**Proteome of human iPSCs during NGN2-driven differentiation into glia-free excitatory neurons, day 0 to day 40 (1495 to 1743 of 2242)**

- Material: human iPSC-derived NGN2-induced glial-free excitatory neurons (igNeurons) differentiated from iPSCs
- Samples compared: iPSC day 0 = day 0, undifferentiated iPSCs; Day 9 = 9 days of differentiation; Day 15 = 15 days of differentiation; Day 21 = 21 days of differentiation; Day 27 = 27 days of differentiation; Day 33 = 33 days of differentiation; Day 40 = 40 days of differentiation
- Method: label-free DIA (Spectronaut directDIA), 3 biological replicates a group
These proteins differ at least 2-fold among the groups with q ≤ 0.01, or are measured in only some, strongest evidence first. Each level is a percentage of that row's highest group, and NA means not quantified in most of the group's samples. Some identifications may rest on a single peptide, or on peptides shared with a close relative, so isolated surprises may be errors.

symbol	description	iPSC day 0	Day 9	Day 15	Day 21	Day 27	Day 33	Day 40
METAP2	Methionine aminopeptidase 2	100	30	42	34	29	28	30
ARID1A	AT-rich interactive domain-containing protein 1A	100	75	65	47	42	28	22
BLMH	Bleomycin hydrolase	40	90	100	91	82	67	60
PPP1R17	Protein phosphatase 1 regulatory subunit 17	13	100	7	26	NA	NA	13
PRRC1	Protein PRRC1	100	77	74	67	57	44	43
VCL	Vinculin	100	37	38	34	43	47	46
ALDOA	Fructose-bisphosphate aldolase A	100	51	46	49	62	72	81
DDX54	ATP-dependent RNA helicase DDX54	100	14	NA	NA	NA	NA	NA
LSR	Lipolysis-stimulated lipoprotein receptor	100	20	NA	NA	NA	NA	NA
PPID	Peptidyl-prolyl cis-trans isomerase D	100	33	27	28	44	42	57
STRBP	Spermatid perinuclear RNA-binding protein	100	98	99	69	55	51	40
SAP30BP	SAP30-binding protein	100	75	35	34	16	28	19
TTI2	TELO2-interacting protein 2	100	42	27	33	29	28	26
RPS3	Small ribosomal subunit protein uS3	100	33	27	23	35	28	31
LSM14B	Protein LSM14 homolog B	100	38	43	52	57	38	30
TXNDC12	Thioredoxin domain-containing protein 12	100	53	28	32	29	34	40
ORC4	Origin recognition complex subunit 4	54	7	45	47	44	100	88
CTNNB1	Catenin beta-1	43	64	81	86	94	100	95
NAP1L5	Nucleosome assembly protein 1-like 5	NA	33	47	69	76	99	100
ATP5F1C	ATP synthase F(1) complex subunit gamma, mitochondrial	23	47	45	45	74	76	100
MPPED2	Metallophosphoesterase MPPED2	NA	29	74	99	100	93	90
AP1G1	AP-1 complex subunit gamma-1	43	77	84	91	100	96	99
OAT	Ornithine aminotransferase, mitochondrial	69	66	44	53	74	82	100
IRGQ	Immunity-related GTPase family Q protein	37	99	88	100	92	82	65
PDHA1	Pyruvate dehydrogenase E1 component subunit alpha, somatic form, mitochondrial	34	47	60	63	74	86	100
SLC38A2	Sodium-coupled neutral amino acid symporter 2	100	26	19	17	19	NA	NA
GRM2	Metabotropic glutamate receptor 2	NA	100	62	39	39	26	35
SHOC2	Leucine-rich repeat protein SHOC-2	26	100	79	80	81	67	55
CSDE1	Cold shock domain-containing protein E1	100	45	54	54	55	46	45
ECHS1	Enoyl-CoA hydratase, mitochondrial	40	62	63	68	78	91	100
CPOX	Oxygen-dependent coproporphyrinogen-III oxidase, mitochondrial	79	40	58	65	76	90	100
ALG1	Chitobiosyldiphosphodolichol beta-mannosyltransferase	100	63	42	40	35	32	33
PA2G4	Proliferation-associated protein 2G4	100	47	41	39	43	39	41
CLDN6	Claudin-6	100	29	21	33	33	42	30
SEC22B	Vesicle-trafficking protein SEC22b	34	89	65	86	80	98	100
CBX1	Chromobox protein homolog 1	56	100	80	63	52	41	33
ETF1	Eukaryotic peptide chain release factor subunit 1	100	47	44	41	39	35	35
GTF3C4	General transcription factor 3C polypeptide 4	100	38	51	26	20	NA	22
GSN	Gelsolin	35	89	84	80	84	93	100
ATP5F1A	ATP synthase F(1) complex subunit alpha, mitochondrial	33	61	66	72	81	82	100
INPP4A	Inositol polyphosphate-4-phosphatase type I A	25	67	100	88	85	90	97
SYNM	Synemin	NA	14	69	52	76	80	100
NDUFA12	NADH dehydrogenase [ubiquinone] 1 alpha subcomplex subunit 12	45	44	54	69	76	93	100
GRK2	Beta-adrenergic receptor kinase 1	31	48	44	66	95	88	100
GALC	Galactocerebrosidase	NA	42	81	95	93	100	93
HSPA9	Stress-70 protein, mitochondrial	100	44	46	48	57	59	70
HNRNPD	Heterogeneous nuclear ribonucleoprotein D0	67	86	100	83	63	50	38
DLAT	Dihydrolipoyllysine-residue acetyltransferase component of pyruvate dehydrogenase complex, mitochondrial	36	63	72	72	79	80	100
TTC5	Tetratricopeptide repeat protein 5	29	89	99	100	100	92	84
PEBP1	Phosphatidylethanolamine-binding protein 1	48	54	74	90	99	96	100
POLR2C	DNA-directed RNA polymerase II subunit RPB3	100	40	33	26	44	16	18
TMEM132E	Transmembrane protein 132E	NA	44	83	90	74	85	100
SNX12	Sorting nexin-12	45	85	93	98	100	97	87
TP53BP2	Apoptosis-stimulating of p53 protein 2	100	20	NA	20	NA	NA	NA
LPGAT1	Acyl-CoA:lysophosphatidylglycerol acyltransferase 1	NA	100	44	60	72	58	69
MPG	DNA-3-methyladenine glycosylase	100	79	74	50	38	30	24
HELLS	Lymphoid-specific helicase	100	18	9	30	49	28	23
VPS26A	Vacuolar protein sorting-associated protein 26A	46	48	55	64	76	82	100
RPN2	Dolichyl-diphosphooligosaccharide--protein glycosyltransferase subunit 2	94	100	67	58	49	46	40
ARMC6	Armadillo repeat-containing protein 6	100	35	32	41	29	39	31
FAM98A	Protein FAM98A	100	40	35	35	36	24	30
DDX23	Probable ATP-dependent RNA helicase DDX23	100	49	45	40	36	28	29
IARS1	Isoleucine--tRNA ligase, cytoplasmic	100	46	47	43	47	44	42
YTHDF3	YTH domain-containing family protein 3	100	60	48	47	44	37	39
ADAR	Double-stranded RNA-specific adenosine deaminase	100	66	60	56	50	40	41
KTN1	Kinectin	43	86	100	92	96	94	87
CDKN2AIP	CDKN2A-interacting protein	100	88	76	60	50	41	35
FHL2	Four and a half LIM domains protein 2	100	NA	NA	NA	NA	8	NA
SUB1	Activated RNA polymerase II transcriptional coactivator p15	100	54	54	52	39	36	34
NUBP1	Cytosolic Fe-S cluster assembly factor NUBP1	100	64	70	60	56	48	39
HLA-A	HLA class I histocompatibility antigen, A alpha chain	65	35	35	43	56	84	100
FBXO2	F-box only protein 2	43	34	46	54	64	80	100
UPF1	Regulator of nonsense transcripts 1	100	53	54	44	45	41	40
SSU72	RNA polymerase II subunit A C-terminal domain phosphatase SSU72	100	55	43	31	34	34	31
RRAS2	Ras-related protein R-Ras2	55	32	57	71	87	92	100
LPCAT4	Lysophospholipid acyltransferase LPCAT4	33	55	62	78	89	98	100
AIMP2	Aminoacyl tRNA synthase complex-interacting multifunctional protein 2	100	42	44	45	44	46	48
MEX3A	RNA-binding protein MEX3A	42	87	100	73	54	32	30
HLA-C	HLA class I histocompatibility antigen, C alpha chain	100	9	NA	38	43	53	57
NUDT1	Oxidized purine nucleoside triphosphate hydrolase	100	15	10	NA	NA	NA	NA
GCA	Grancalcin	98	100	75	62	54	54	46
ANP32A	Acidic leucine-rich nuclear phosphoprotein 32 family member A	100	82	80	67	57	45	43
NARS1	Asparagine--tRNA ligase, cytoplasmic	100	53	50	47	51	49	51
GPI	Glucose-6-phosphate isomerase	50	57	72	86	98	100	97
GSS	Glutathione synthetase	45	62	68	75	93	95	100
NCAN	Neurocan core protein	NA	83	100	82	66	54	44
WAPL	Wings apart-like protein homolog	100	33	29	NA	NA	NA	NA
SORT1	Sortilin	64	82	100	77	41	44	31
STAM	Signal transducing adapter molecule 1	37	91	100	99	95	98	91
ACACA	Acetyl-CoA carboxylase 1	100	39	40	38	42	35	40
EIF3H	Eukaryotic translation initiation factor 3 subunit H	100	44	30	31	33	31	29
GSPT1	Eukaryotic peptide chain release factor GTP-binding subunit ERF3A	100	52	51	49	48	41	39
GSTP1	Glutathione S-transferase P	82	100	65	57	47	48	43
TELO2	Telomere length regulation protein TEL2 homolog	100	34	22	40	29	17	20
ILK	Scaffold protein ILK	100	33	19	21	24	29	19
KIF5B	Kinesin-1 heavy chain	34	99	100	71	65	62	59
SDHA	Succinate dehydrogenase [ubiquinone] flavoprotein subunit, mitochondrial	37	53	57	62	78	85	100
RAD50	DNA repair protein RAD50	100	51	41	26	20	19	NA
PTMS	Parathymosin	26	78	100	62	50	62	56
DTD1	D-aminoacyl-tRNA deacylase 1	19	62	67	66	100	84	89
NAA10	N-alpha-acetyltransferase 10	100	28	32	33	34	35	33
PXDN	Peroxidasin homolog	100	23	31	30	31	24	24
ATP5PD	ATP synthase peripheral stalk subunit d, mitochondrial	33	67	56	79	76	95	100
SMCHD1	Structural maintenance of chromosomes flexible hinge domain-containing protein 1	100	56	58	45	44	34	32
CACNA1E	Voltage-dependent R-type calcium channel subunit alpha-1E	NA	35	60	72	100	89	85
CDH1	Cadherin-1	100	23	73	27	10	34	20
PIGS	GPI-anchor transamidase component PIGS	35	74	71	74	78	82	100
NELFA	Negative elongation factor A	100	46	35	27	20	NA	NA
MB21D2	Nucleotidyltransferase MB21D2	35	100	79	56	47	43	42
ARPC2	Actin-related protein 2/3 complex subunit 2	42	83	96	93	97	100	85
PPIP5K2	Inositol hexakisphosphate and diphosphoinositol-pentakisphosphate kinase 2	35	76	85	88	100	97	98
PRKAR1A	cAMP-dependent protein kinase type I-alpha regulatory subunit	34	44	33	52	72	96	100
DIRAS1	GTP-binding protein Di-Ras1	NA	30	37	61	77	83	100
PICK1	PRKCA-binding protein	26	56	67	75	77	87	100
PRKAA1	5'-AMP-activated protein kinase catalytic subunit alpha-1	45	74	100	99	96	90	87
ZC3H4	Zinc finger CCCH domain-containing protein 4	100	63	56	47	32	30	24
RAB5C	Ras-related protein Rab-5C	40	75	73	92	95	100	94
POGZ	Pogo transposable element with ZNF domain	100	91	86	68	54	33	38
GLOD4	Glyoxalase domain-containing protein 4	48	86	98	100	96	93	91
RBFOX2	RNA binding protein fox-1 homolog 2	54	100	75	50	51	44	33
NCKAP1	Nck-associated protein 1	41	56	76	82	92	89	100
SNRNP40	U5 small nuclear ribonucleoprotein 40 kDa protein	100	47	39	40	28	28	22
ATP5F1D	ATP synthase F(1) complex subunit delta, mitochondrial	27	47	67	76	73	100	99
SH3GL2	Endophilin-A1	NA	23	35	57	68	76	100
GRIPAP1	GRIP1-associated protein 1	36	99	100	86	79	77	75
LARP4	La-related protein 4	100	22	16	23	19	17	NA
SCP2	Sterol carrier protein 2	56	19	26	31	64	76	100
MATR3	Matrin-3	69	84	100	73	62	50	41
NUDCD1	NudC domain-containing protein 1	100	41	32	33	39	42	45
RHOB	Rho-related GTP-binding protein RhoB	NA	44	64	84	87	90	100
SULT4A1	Sulfotransferase 4A1	NA	32	40	63	71	82	100
DOLPP1	Dolichyldiphosphatase 1	72	100	57	56	55	49	32
ELAC2	Zinc phosphodiesterase ELAC protein 2	100	45	46	20	25	24	16
ZFAND5	AN1-type zinc finger protein 5	100	26	47	73	100	58	65
MBD3	Methyl-CpG-binding domain protein 3	100	37	33	23	16	NA	NA
PNKP	Bifunctional polynucleotide phosphatase/kinase	100	34	NA	20	NA	19	27
ATP5PB	ATP synthase peripheral stalk subunit b, mitochondrial	27	100	67	75	71	89	86
TMEM106B	Transmembrane protein 106B	36	69	86	100	74	79	60
RPL38	Large ribosomal subunit protein eL38	100	23	27	27	19	19	22
UBE2C	Ubiquitin-conjugating enzyme E2 C	100	12	NA	NA	NA	NA	NA
YWHAQ	14-3-3 protein theta	28	60	56	69	88	89	100
FTO	Alpha-ketoglutarate-dependent dioxygenase FTO	46	96	100	85	78	71	66
AAAS	Aladin	100	25	26	25	20	19	9
PCLO	Protein piccolo	29	100	100	76	49	76	35
NUP210	Nuclear pore membrane glycoprotein 210	100	58	67	59	52	45	40
POLR2H	DNA-directed RNA polymerases I, II, and III subunit RPABC3	100	47	21	28	37	28	32
EIF2B1	Translation initiation factor eIF2B subunit alpha	100	48	38	37	40	35	34
SNAP23	Synaptosomal-associated protein 23	100	NA	NA	NA	NA	NA	21
STOM	Stomatin	100	32	39	43	50	57	60
MSI1	RNA-binding protein Musashi homolog 1	65	100	78	51	37	35	31
BRK1	Protein BRICK1	46	42	24	76	88	100	93
ESD	S-formylglutathione hydrolase	37	89	97	98	94	100	86
RAB18	Ras-related protein Rab-18	38	72	69	84	100	72	86
MRPS27	Small ribosomal subunit protein mS27	100	53	37	45	53	64	81
LAMP2	Lysosome-associated membrane glycoprotein 2	21	45	53	100	50	63	50
G6PD	Glucose-6-phosphate 1-dehydrogenase	88	100	58	48	41	38	37
HINT1	Adenosine 5'-monophosphoramidase HINT1	41	67	82	90	92	100	96
PTMA	Prothymosin alpha	100	58	44	28	29	23	19
OXSR1	Serine/threonine-protein kinase OSR1	41	98	100	84	74	62	57
AMPD2	AMP deaminase 2	33	34	43	48	79	97	100
GRB2	Growth factor receptor-bound protein 2	45	76	77	87	100	100	99
ALDH9A1	4-trimethylaminobutyraldehyde dehydrogenase	100	56	57	53	51	49	48
FKBP1A	Peptidyl-prolyl cis-trans isomerase FKBP1A	47	94	100	96	91	86	78
RFC2	Replication factor C subunit 2	100	17	11	20	NA	NA	NA
STK39	STE20/SPS1-related proline-alanine-rich protein kinase	21	44	64	74	87	77	100
NCAPG	Condensin complex subunit 3	100	33	13	NA	NA	NA	14
SYMPK	Symplekin	100	46	37	30	34	26	14
UBL5	Ubiquitin-like protein 5	100	53	30	24	22	22	18
PICALM	Phosphatidylinositol-binding clathrin assembly protein	45	75	98	100	97	92	97
UPF2	Regulator of nonsense transcripts 2	100	48	71	55	52	44	40
MBOAT7	Membrane-bound acylglycerophosphatidylinositol O-acyltransferase MBOAT7	100	37	42	32	33	42	56
YKT6	Synaptobrevin homolog YKT6	38	75	72	81	100	88	94
PCDH9	Protocadherin-9	NA	29	70	85	95	100	88
GATM	Glycine amidinotransferase, mitochondrial	19	100	73	71	67	54	54
PPME1	Protein phosphatase methylesterase 1	38	100	87	87	89	79	75
CBARP	Voltage-dependent calcium channel beta subunit-associated regulatory protein	NA	73	100	96	62	53	40
SLK	STE20-like serine/threonine-protein kinase	32	100	75	68	71	64	55
ACTN4	Alpha-actinin-4	52	100	72	63	48	44	38
MPDU1	Mannose-P-dolichol utilization defect 1 protein	95	100	62	64	47	46	39
CPT2	Carnitine O-palmitoyltransferase 2, mitochondrial	38	73	86	77	83	89	100
C2CD5	C2 domain-containing protein 5	33	76	100	74	68	64	67
BRAT1	Integrator complex assembly factor BRAT1	100	27	18	19	11	14	10
TUFM	Elongation factor Tu, mitochondrial	44	58	73	78	84	81	100
SNX27	Sorting nexin-27	84	36	50	72	87	91	100
SET	Protein SET	100	61	39	27	30	21	27
RAB3D	Ras-related protein Rab-3D	30	100	78	69	68	61	49
PGM2	Phosphopentomutase	91	100	95	76	57	51	44
ENSA	Alpha-endosulfine	100	32	34	24	33	31	29
SRSF9	Serine/arginine-rich splicing factor 9	100	76	76	56	48	45	35
ZNF638	Zinc finger protein 638	100	61	50	37	41	33	21
SLC12A9	Solute carrier family 12 member 9	42	80	94	100	92	93	85
CDC42	Cell division control protein 42 homolog	40	68	63	81	97	95	100
MFF	Mitochondrial fission factor	29	51	67	87	90	87	100
ATP5ME	ATP synthase F(0) complex subunit e, mitochondrial	24	57	44	69	65	84	100
RBM4	RNA-binding protein 4	100	84	66	60	54	37	38
TPT1	Translationally-controlled tumor protein	100	47	29	37	48	39	48
LRPPRC	Leucine-rich PPR motif-containing protein, mitochondrial	100	52	43	49	58	57	65
CRELD1	Protein disulfide isomerase CRELD1	28	100	48	54	48	58	56
NIBAN2	Protein Niban 2	100	22	22	22	50	23	50
GLA	Alpha-galactosidase A	100	60	47	34	24	24	27
GATAD2A	Transcriptional repressor p66-alpha	100	45	40	36	26	24	NA
HDHD2	Haloacid dehalogenase-like hydrolase domain-containing protein 2	47	94	93	97	100	94	89
SAMM50	Sorting and assembly machinery component 50 homolog	38	42	59	63	75	82	100
LDHA	L-lactate dehydrogenase A chain	63	44	48	55	73	79	100
SLC44A2	Choline transporter-like protein 2	34	100	99	98	82	83	86
DPYS	Dihydropyrimidinase	33	64	86	89	100	90	98
TMX2	Thioredoxin-related transmembrane protein 2	100	50	43	36	38	50	49
SF3B5	Splicing factor 3B subunit 5	100	68	31	28	31	28	24
SF1	Splicing factor 1	100	61	54	46	44	33	30
PTBP2	Polypyrimidine tract-binding protein 2	44	79	100	90	86	64	56
SV2B	Synaptic vesicle glycoprotein 2B	NA	14	34	17	28	46	100
MRPS9	Small ribosomal subunit protein uS9m	100	45	41	42	50	56	62
MRPL21	Large ribosomal subunit protein bL21m	100	59	41	39	55	57	73
CAPZB	F-actin-capping protein subunit beta	50	87	100	100	91	86	82
PLCG1	1-phosphatidylinositol 4,5-bisphosphate phosphodiesterase gamma-1	66	100	75	62	47	39	38
PIP4K2A	Phosphatidylinositol 5-phosphate 4-kinase type-2 alpha	33	40	47	71	72	78	100
MDH1	Malate dehydrogenase, cytoplasmic	47	46	62	74	83	90	100
PRP4K	Serine/threonine-protein kinase PRP4 homolog	100	69	77	48	36	35	26
RTCA	RNA 3'-terminal phosphate cyclase	43	88	94	89	93	100	94
AIFM1	Apoptosis-inducing factor 1, mitochondrial	57	47	52	63	73	82	100
ISLR2	Immunoglobulin superfamily containing leucine-rich repeat protein 2	NA	96	100	89	67	49	36
NDUFB10	NADH dehydrogenase [ubiquinone] 1 beta subcomplex subunit 10	47	55	44	60	66	98	100
SMARCA5	SWI/SNF-related matrix-associated actin-dependent regulator of chromatin subfamily A member 5	100	38	30	21	35	22	12
HPF1	Histone PARylation factor 1	100	24	NA	NA	NA	NA	NA
SPECC1L	Cytospin-A	40	100	100	86	84	74	57
KDM3B	Lysine-specific demethylase 3B	100	44	35	25	25	17	25
CNBP	CCHC-type zinc finger nucleic acid binding protein	100	44	34	33	31	28	28
PLIN3	Perilipin-3	35	64	78	75	90	82	100
IGLON5	IgLON family member 5	NA	100	78	49	40	39	34
LSM14A	Protein LSM14 homolog A	100	48	47	49	49	39	36
IFI16	Gamma-interferon-inducible protein 16	NA	100	88	79	53	47	39
RPL26	Large ribosomal subunit protein uL24	100	36	18	20	14	19	11
SOD1	Superoxide dismutase [Cu-Zn]	41	67	74	90	97	100	97
CHORDC1	Cysteine and histidine-rich domain-containing protein 1	100	41	36	44	40	52	49
GIGYF2	GRB10-interacting GYF protein 2	100	29	28	30	32	25	30
CTBP2	C-terminal-binding protein 2	100	52	52	34	29	22	23
SNRPB2	U2 small nuclear ribonucleoprotein B''	100	68	62	50	44	39	31
PRUNE1	Exopolyphosphatase PRUNE1	38	50	67	85	85	90	100
PRCC	Proline-rich protein PRCC	100	55	66	60	41	39	33
SYNE1	Nesprin-1	NA	31	81	100	81	65	50
HSPA6	Heat shock 70 kDa protein 6	39	44	68	75	76	89	100
BCAT2	Branched-chain-amino-acid aminotransferase, mitochondrial	27	39	46	60	76	94	100
HNRNPA0	Heterogeneous nuclear ribonucleoprotein A0	66	83	100	64	52	44	31
LRRFIP1	Leucine-rich repeat flightless-interacting protein 1	100	NA	29	31	43	40	NA
NRDC	Nardilysin	100	53	49	54	54	48	43
RNF20	E3 ubiquitin-protein ligase BRE1A	100	39	37	35	35	26	27
PUM1	Pumilio homolog 1	100	74	15	18	61	16	57
PDE10A	cAMP and cAMP-inhibited cGMP 3',5'-cyclic phosphodiesterase 10A	NA	22	32	66	81	83	100
AKAP12	A-kinase anchor protein 12	45	52	51	59	82	83	100